## Insoluble protein fraction of control and Hsf1/Msn2/Msn4-deficient Saccharomyces cerevisiae after 30 min at 37 or 42 °C [1-100 of 402]

Yeast cells were kept at 25 °C or heated to 37 °C or 42 °C for 30 minutes. The insoluble pellet was then collected by ultracentrifugation. In the mutant, Msn2 and Msn4 are deleted and Hsf1 is removed from the nucleus by anchor-away: rapamycin tethers an FRB-tagged protein to a ribosomal anchor, so it leaves the nucleus with exported ribosomes. The control is the anchor-away strain without rapamycin. Hsf1 drives chaperone genes, while Msn2/4 drive a broader metabolic stress programme.

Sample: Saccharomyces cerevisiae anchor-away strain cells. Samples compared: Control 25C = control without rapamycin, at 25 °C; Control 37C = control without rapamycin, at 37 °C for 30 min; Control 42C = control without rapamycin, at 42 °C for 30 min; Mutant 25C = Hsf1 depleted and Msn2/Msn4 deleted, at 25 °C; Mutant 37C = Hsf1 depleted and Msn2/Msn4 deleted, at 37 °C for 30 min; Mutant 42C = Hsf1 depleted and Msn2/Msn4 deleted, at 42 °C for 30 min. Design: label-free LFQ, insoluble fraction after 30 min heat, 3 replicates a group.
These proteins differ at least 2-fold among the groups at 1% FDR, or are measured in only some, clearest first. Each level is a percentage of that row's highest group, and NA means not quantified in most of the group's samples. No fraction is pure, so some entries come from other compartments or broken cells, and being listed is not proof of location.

Glycogen phosphorylase (GPH1): Control 25C = 3, Control 37C = 100, Control 42C = 18, Mutant 25C = <1, Mutant 37C = <1, Mutant 42C = <1; Calcium/calmodulin-dependent protein kinase II (CMK2): Control 25C = <1, Control 37C = 3, Control 42C = 9, Mutant 25C = <1, Mutant 37C = 5, Mutant 42C = 100; Meiotic sister chromatid recombination protein 1 (MSC1): Control 25C = 28, Control 37C = 100, Control 42C = 33, Mutant 25C = <1, Mutant 37C = <1, Mutant 42C = <1; Glycogen [starch] synthase isoform 2 (GSY2): Control 25C = 18, Control 37C = 100, Control 42C = 26, Mutant 25C = NA, Mutant 37C = <1, Mutant 42C = <1; Heat shock protein SSA4 (SSA4): Control 25C = 2, Control 37C = 64, Control 42C = 100, Mutant 25C = <1, Mutant 37C = <1, Mutant 42C = <1; Protein BTN2 (BTN2): Control 25C = NA, Control 37C = 3, Control 42C = 100, Mutant 25C = NA, Mutant 37C = NA, Mutant 42C = <1; Hexokinase-1 (HXK1): Control 25C = 25, Control 37C = 100, Control 42C = 85, Mutant 25C = 2, Mutant 37C = 1, Mutant 42C = 2; Reticulon-like protein 2 (RTN2): Control 25C = 22, Control 37C = 100, Control 42C = 33, Mutant 25C = 2, Mutant 37C = <1, Mutant 42C = 2; Glutamate decarboxylase (GAD1): Control 25C = 8, Control 37C = 100, Control 42C = 25, Mutant 25C = NA, Mutant 37C = 2, Mutant 42C = <1; SUR7 family protein FMP45 (FMP45): Control 25C = 28, Control 37C = 100, Control 42C = 43, Mutant 25C = <1, Mutant 37C = NA, Mutant 42C = NA; Protein HBT1 (HBT1): Control 25C = <1, Control 37C = 100, Control 42C = <1, Mutant 25C = NA, Mutant 37C = NA, Mutant 42C = NA; Heat shock protein 104 (HSP104): Control 25C = 14, Control 37C = 76, Control 42C = 100, Mutant 25C = 7, Mutant 37C = 4, Mutant 42C = 6; Heat shock protein 26 (HSP26): Control 25C = 15, Control 37C = 38, Control 42C = 100, Mutant 25C = 5, Mutant 37C = 7, Mutant 42C = 13; 30 kDa heat shock protein (HSP30): Control 25C = 1, Control 37C = 12, Control 42C = 100, Mutant 25C = NA, Mutant 37C = NA, Mutant 42C = NA; Heat shock protein 42 (HSP42): Control 25C = 3, Control 37C = 48, Control 42C = 100, Mutant 25C = <1, Mutant 37C = 3, Mutant 42C = 4; Catalase T (CTT1): Control 25C = <1, Control 37C = 100, Control 42C = 86, Mutant 25C = NA, Mutant 37C = NA, Mutant 42C = NA; Phosphoglucomutase 2 (PGM2): Control 25C = 8, Control 37C = 100, Control 42C = 93, Mutant 25C = 1, Mutant 37C = 1, Mutant 42C = 3.
Probable oxidoreductase AIM17 (AIM17): Control 25C = 21, Control 37C = 89, Control 42C = 100, Mutant 25C = 2, Mutant 37C = 2, Mutant 42C = 3; 12 kDa heat shock protein (HSP12): Control 25C = 47, Control 37C = 100, Control 42C = 70, Mutant 25C = <1, Mutant 37C = NA, Mutant 42C = NA; Heat shock protein 78, mitochondrial (HSP78): Control 25C = 11, Control 37C = 72, Control 42C = 100, Mutant 25C = 5, Mutant 37C = 3, Mutant 42C = 6; Protein DIA1 (DIA1): Control 25C = 3, Control 37C = 4, Control 42C = 14, Mutant 25C = 2, Mutant 37C = 6, Mutant 42C = 100; Ornithine aminotransferase (CAR2): Control 25C = <1, Control 37C = 61, Control 42C = 11, Mutant 25C = 2, Mutant 37C = 100, Mutant 42C = 17; J domain-containing protein APJ1 (APJ1): Control 25C = NA, Control 37C = 2, Control 42C = 100, Mutant 25C = NA, Mutant 37C = <1, Mutant 42C = NA; Citrate synthase, peroxisomal (CIT2): Control 25C = 5, Control 37C = 6, Control 42C = 14, Mutant 25C = 8, Mutant 37C = 12, Mutant 42C = 100; Translation machinery-associated protein 10 (TMA10): Control 25C = NA, Control 37C = 3, Control 42C = 100, Mutant 25C = NA, Mutant 37C = NA, Mutant 42C = NA; Alpha,alpha-trehalose-phosphate synthase [UDP-forming] 56 kDa subunit (TPS1): Control 25C = 23, Control 37C = 100, Control 42C = 64, Mutant 25C = 7, Mutant 37C = 12, Mutant 42C = 10; Cytosolic neutral trehalase (NTH1): Control 25C = 15, Control 37C = 100, Control 42C = 69, Mutant 25C = 3, Mutant 37C = 26, Mutant 42C = 14; Glucokinase-1 (GLK1): Control 25C = 24, Control 37C = 100, Control 42C = 60, Mutant 25C = 2, Mutant 37C = 13, Mutant 42C = 3; NADPH-dependent aldose reductase GRE3 (GRE3): Control 25C = 12, Control 37C = 63, Control 42C = 100, Mutant 25C = 5, Mutant 37C = 12, Mutant 42C = 12; Carboxypeptidase Y inhibitor (TFS1): Control 25C = 4, Control 37C = 100, Control 42C = 39, Mutant 25C = 3, Mutant 37C = 2, Mutant 42C = NA; Nicotinamidase (PNC1): Control 25C = 28, Control 37C = 100, Control 42C = 87, Mutant 25C = 5, Mutant 37C = 12, Mutant 42C = 6; Trehalose-phosphatase (TPS2): Control 25C = 25, Control 37C = 100, Control 42C = 63, Mutant 25C = 10, Mutant 37C = 21, Mutant 42C = 14; Transaminated amino acid decarboxylase (ARO10): Control 25C = 14, Control 37C = 22, Control 42C = 28, Mutant 25C = 15, Mutant 37C = 100, Mutant 42C = 75; RNA exonuclease NGL2 (NGL2): Control 25C = 3, Control 37C = 3, Control 42C = 44, Mutant 25C = NA, Mutant 37C = 14, Mutant 42C = 100.
Glyceraldehyde-3-phosphate dehydrogenase 1 (TDH1): Control 25C = 41, Control 37C = 100, Control 42C = 74, Mutant 25C = 6, Mutant 37C = 18, Mutant 42C = 10; Cell wall mannoprotein HSP150 (HSP150): Control 25C = 8, Control 37C = 13, Control 42C = 13, Mutant 25C = 8, Mutant 37C = 34, Mutant 42C = 100; ATP-dependent molecular chaperone HSP82 (HSP82): Control 25C = 18, Control 37C = 73, Control 42C = 100, Mutant 25C = 18, Mutant 37C = 12, Mutant 42C = 17; Covalently-linked cell wall protein 12 (CCW12): Control 25C = 10, Control 37C = NA, Control 42C = 18, Mutant 25C = 14, Mutant 37C = 42, Mutant 42C = 100; Polyamine transporter 4 (TPO4): Control 25C = 8, Control 37C = 77, Control 42C = 100, Mutant 25C = NA, Mutant 37C = 10, Mutant 42C = 6; Glycogen debranching enzyme (GDB1): Control 25C = 50, Control 37C = 100, Control 42C = 10, Mutant 25C = NA, Mutant 37C = 50, Mutant 42C = 47; Inactive diphosphatase DCS2 (DCS2): Control 25C = 9, Control 37C = 100, Control 42C = 74, Mutant 25C = NA, Mutant 37C = NA, Mutant 42C = 4; Adenylyltransferase and sulfurtransferase UBA4 (UBA4): Control 25C = 5, Control 37C = 9, Control 42C = 89, Mutant 25C = 7, Mutant 37C = 34, Mutant 42C = 100; Protein YGP1 (YGP1): Control 25C = 71, Control 37C = 100, Control 42C = 80, Mutant 25C = 13, Mutant 37C = 15, Mutant 42C = 14; Potassium-activated aldehyde dehydrogenase, mitochondrial (ALD4): Control 25C = 48, Control 37C = 100, Control 42C = 78, Mutant 25C = 18, Mutant 37C = 18, Mutant 42C = 23; High-affinity hexose transporter HXT7 (HXT7/HXT6): Control 25C = 25, Control 37C = 100, Control 42C = 69, Mutant 25C = 18, Mutant 37C = 17, Mutant 42C = 17; 1,4-alpha-glucan-branching enzyme (GLC3): Control 25C = 7, Control 37C = 100, Control 42C = 47, Mutant 25C = NA, Mutant 37C = NA, Mutant 42C = NA; Mitochondrial phosphate carrier protein 2 (PIC2): Control 25C = 64, Control 37C = 100, Control 42C = 79, Mutant 25C = 11, Mutant 37C = 10, Mutant 42C = 14; Glyoxylate reductase 1 (GOR1): Control 25C = 16, Control 37C = 100, Control 42C = 57, Mutant 25C = NA, Mutant 37C = 19, Mutant 42C = 10; Restriction of telomere capping protein 3 (RTC3): Control 25C = 5, Control 37C = 17, Control 42C = 100, Mutant 25C = NA, Mutant 37C = NA, Mutant 42C = NA; Obg-like ATPase 1 (OLA1): Control 25C = 26, Control 37C = 24, Control 42C = 99, Mutant 25C = 25, Mutant 37C = 27, Mutant 42C = 100; Uncharacterized protein YOR385W (YOR385W): Control 25C = 5, Control 37C = 8, Control 42C = 13, Mutant 25C = 7, Mutant 37C = 11, Mutant 42C = 100.
Glycerol 2-dehydrogenase (NADP(+)) (GCY1): Control 25C = 10, Control 37C = 100, Control 42C = 33, Mutant 25C = NA, Mutant 37C = NA, Mutant 42C = NA; UTP--glucose-1-phosphate uridylyltransferase (UGP1): Control 25C = 31, Control 37C = 100, Control 42C = 71, Mutant 25C = 28, Mutant 37C = 32, Mutant 42C = 28; Cerevisin (PRB1): Control 25C = 22, Control 37C = 36, Control 42C = 52, Mutant 25C = 19, Mutant 37C = 33, Mutant 42C = 100; Glyoxalase I (GLO1): Control 25C = 10, Control 37C = 100, Control 42C = 85, Mutant 25C = 7, Mutant 37C = 88, Mutant 42C = 54; Deoxyhypusine hydroxylase (LIA1): Control 25C = 27, Control 37C = 23, Control 42C = 99, Mutant 25C = 19, Mutant 37C = 39, Mutant 42C = 100; 20S rRNA accumulation protein 4 (TSR4): Control 25C = 10, Control 37C = 12, Control 42C = 100, Mutant 25C = 6, Mutant 37C = 35, Mutant 42C = 100; 6-phosphogluconolactonase 4 (SOL4): Control 25C = 5, Control 37C = 100, Control 42C = 53, Mutant 25C = NA, Mutant 37C = NA, Mutant 42C = NA; Protein phosphatase type 2A regulatory subunit RTS3 (RTS3): Control 25C = 14, Control 37C = 14, Control 42C = 100, Mutant 25C = 13, Mutant 37C = 17, Mutant 42C = 46; Choline kinase (CKI1): Control 25C = 18, Control 37C = 28, Control 42C = 57, Mutant 25C = 18, Mutant 37C = 54, Mutant 42C = 100; Orotidine 5'-phosphate decarboxylase (URA3): Control 25C = 22, Control 37C = 25, Control 42C = 100, Mutant 25C = 23, Mutant 37C = 44, Mutant 42C = 96; Heat shock protein SSA1 (SSA1): Control 25C = 39, Control 37C = 94, Control 42C = 100, Mutant 25C = 27, Mutant 37C = 31, Mutant 42C = 41; Uncharacterized protein YNL108C (YNL108C): Control 25C = 8, Control 37C = 19, Control 42C = 97, Mutant 25C = 8, Mutant 37C = 26, Mutant 42C = 100; Uncharacterized trans-sulfuration enzyme YHR112C (YHR112C): Control 25C = 7, Control 37C = 9, Control 42C = 12, Mutant 25C = 8, Mutant 37C = 100, Mutant 42C = 25; ADP-ribosylation factor-binding protein GGA1 (GGA1): Control 25C = 14, Control 37C = 39, Control 42C = 78, Mutant 25C = 9, Mutant 37C = 68, Mutant 42C = 100; Protein PNS1 (PNS1): Control 25C = 40, Control 37C = 100, Control 42C = 50, Mutant 25C = 16, Mutant 37C = 23, Mutant 42C = 18; Serine/threonine-protein phosphatase T (PPT1): Control 25C = 41, Control 37C = 24, Control 42C = 68, Mutant 25C = 36, Mutant 37C = 5, Mutant 42C = 100; (R,R)-butanediol dehydrogenase (BDH1): Control 25C = 26, Control 37C = 71, Control 42C = 100, Mutant 25C = 11, Mutant 37C = 33, Mutant 42C = 28.
ATP-dependent (S)-NAD(P)H-hydrate dehydratase (NNR2): Control 25C = 18, Control 37C = 100, Control 42C = 40, Mutant 25C = NA, Mutant 37C = 8, Mutant 42C = NA; Uncharacterized RNA-binding protein YGR250C (YGR250C): Control 25C = 16, Control 37C = 63, Control 42C = 100, Mutant 25C = 27, Mutant 37C = 60, Mutant 42C = 57; Silenced mating-type protein ALPHA2 (HMLALPHA2/MATALPHA2): Control 25C = NA, Control 37C = 22, Control 42C = 60, Mutant 25C = 6, Mutant 37C = 100, Mutant 42C = 59; tRNA wybutosine-synthesizing protein 4 (PPM2): Control 25C = 18, Control 37C = 25, Control 42C = 94, Mutant 25C = 13, Mutant 37C = 57, Mutant 42C = 100; Cell wall mannoprotein PST1 (PST1): Control 25C = 14, Control 37C = 100, Control 42C = 19, Mutant 25C = 29, Mutant 37C = 46, Mutant 42C = 24; N-(5'-phosphoribosyl)anthranilate isomerase (TRP1): Control 25C = 15, Control 37C = 25, Control 42C = 85, Mutant 25C = 20, Mutant 37C = 65, Mutant 42C = 100; Bifunctional purine biosynthesis protein ADE17 (ADE17): Control 25C = 13, Control 37C = 26, Control 42C = 14, Mutant 25C = 13, Mutant 37C = 100, Mutant 42C = 21; Transketolase 2 (TKL2): Control 25C = 2, Control 37C = 100, Control 42C = 16, Mutant 25C = 30, Mutant 37C = 16, Mutant 42C = 19; Monothiol glutaredoxin-5, mitochondrial (GRX5): Control 25C = 18, Control 37C = 32, Control 42C = 94, Mutant 25C = 16, Mutant 37C = 56, Mutant 42C = 100; Vacuolar aminopeptidase 1 (APE1): Control 25C = 39, Control 37C = 100, Control 42C = 71, Mutant 25C = 11, Mutant 37C = 39, Mutant 42C = 36; Protein APA1 (APA1): Control 25C = 31, Control 37C = 30, Control 42C = 78, Mutant 25C = 27, Mutant 37C = 29, Mutant 42C = 100; Uridine permease (FUI1): Control 25C = 100, Control 37C = 18, Control 42C = 66, Mutant 25C = 86, Mutant 37C = 43, Mutant 42C = 72; Polyadenylation factor subunit 2 (PFS2): Control 25C = 12, Control 37C = 89, Control 42C = 93, Mutant 25C = 81, Mutant 37C = 98, Mutant 42C = 100; Mitochondrial carnitine carrier (CRC1): Control 25C = 11, Control 37C = 8, Control 42C = 10, Mutant 25C = 100, Mutant 37C = 14, Mutant 42C = 18; Presequence protease, mitochondrial (CYM1): Control 25C = 31, Control 37C = 54, Control 42C = 93, Mutant 25C = 25, Mutant 37C = 56, Mutant 42C = 100; Enolase 1 (ENO1): Control 25C = 46, Control 37C = 81, Control 42C = 100, Mutant 25C = 24, Mutant 37C = 78, Mutant 42C = 55; Transposon Ty2-C Gag-Pol polyprotein (TY2B-C): Control 25C = 30, Control 37C = 32, Control 42C = 29, Mutant 25C = 34, Mutant 37C = 100, Mutant 42C = 37.
GTPase-activating protein GYP7 (GYP7): Control 25C = 21, Control 37C = 10, Control 42C = 9, Mutant 25C = 8, Mutant 37C = 11, Mutant 42C = 100; Aromatic amino acid aminotransferase 2 (ARO9): Control 25C = 23, Control 37C = 35, Control 42C = 38, Mutant 25C = 20, Mutant 37C = 100, Mutant 42C = 57; Probable pseudouridine-5'-phosphatase YKL033W-A (YKL033W-A): Control 25C = 24, Control 37C = 29, Control 42C = 82, Mutant 25C = 18, Mutant 37C = 43, Mutant 42C = 100; D-2-hydroxyglutarate--pyruvate transhydrogenase DLD3 (DLD3): Control 25C = 31, Control 37C = 29, Control 42C = 39, Mutant 25C = 35, Mutant 37C = 67, Mutant 42C = 100; CRAL-TRIO domain-containing protein YKL091C (YKL091C): Control 25C = 35, Control 37C = 100, Control 42C = 50, Mutant 25C = 11, Mutant 37C = 40, Mutant 42C = NA; Sphingolipid long chain base-responsive protein LSP1 (LSP1): Control 25C = 73, Control 37C = 100, Control 42C = 84, Mutant 25C = 34, Mutant 37C = 32, Mutant 42C = 48; Mitochondrial outer membrane protein OM45 (OM45): Control 25C = 100, Control 37C = 91, Control 42C = 79, Mutant 25C = 46, Mutant 37C = 31, Mutant 42C = 38; Hsp90 co-chaperone HCH1 (HCH1): Control 25C = 40, Control 37C = 40, Control 42C = 72, Mutant 25C = 29, Mutant 37C = 26, Mutant 42C = 100; Glutaredoxin-2 (GRX2): Control 25C = 57, Control 37C = 100, Control 42C = 54, Mutant 25C = 36, Mutant 37C = 25, Mutant 42C = 28; Uncharacterized protein YKR011C (YKR011C): Control 25C = NA, Control 37C = 11, Control 42C = 51, Mutant 25C = NA, Mutant 37C = 100, Mutant 42C = 39; Tyrosine-protein phosphatase 2 (PTP2): Control 25C = NA, Control 37C = 72, Control 42C = 9, Mutant 25C = NA, Mutant 37C = 100, Mutant 42C = 98; Essential for maintenance of the cell wall protein 1 (EMW1): Control 25C = 43, Control 37C = 39, Control 42C = 82, Mutant 25C = 29, Mutant 37C = 59, Mutant 42C = 100; Uncharacterized hydrolase YOR131C (YOR131C): Control 25C = 20, Control 37C = 38, Control 42C = 97, Mutant 25C = 27, Mutant 37C = 64, Mutant 42C = 100; Uncharacterized protein YNL208W (YNL208W): Control 25C = 34, Control 37C = 86, Control 42C = 100, Mutant 25C = 26, Mutant 37C = 27, Mutant 42C = 85; Probable family 17 glucosidase SCW4 (SCW4): Control 25C = 28, Control 37C = 28, Control 42C = 68, Mutant 25C = 32, Mutant 37C = 63, Mutant 42C = 100.

In control cells, Hsf1-dependent chaperones and aggregation-associated proteins (HSP104, HSP26, HSP42, HSP30, BTN2, APJ1) are most abundant in the pellet at 42 °C. Msn2/4-dependent proteins such as CTT1, HSP12, GPH1, GSY2, TPS1 and NTH1 are highest at 37 °C. In the mutant all of these stay low or are not detected. The pellet contains membranes as well as heat-aggregated proteins, so not every protein here is aggregated.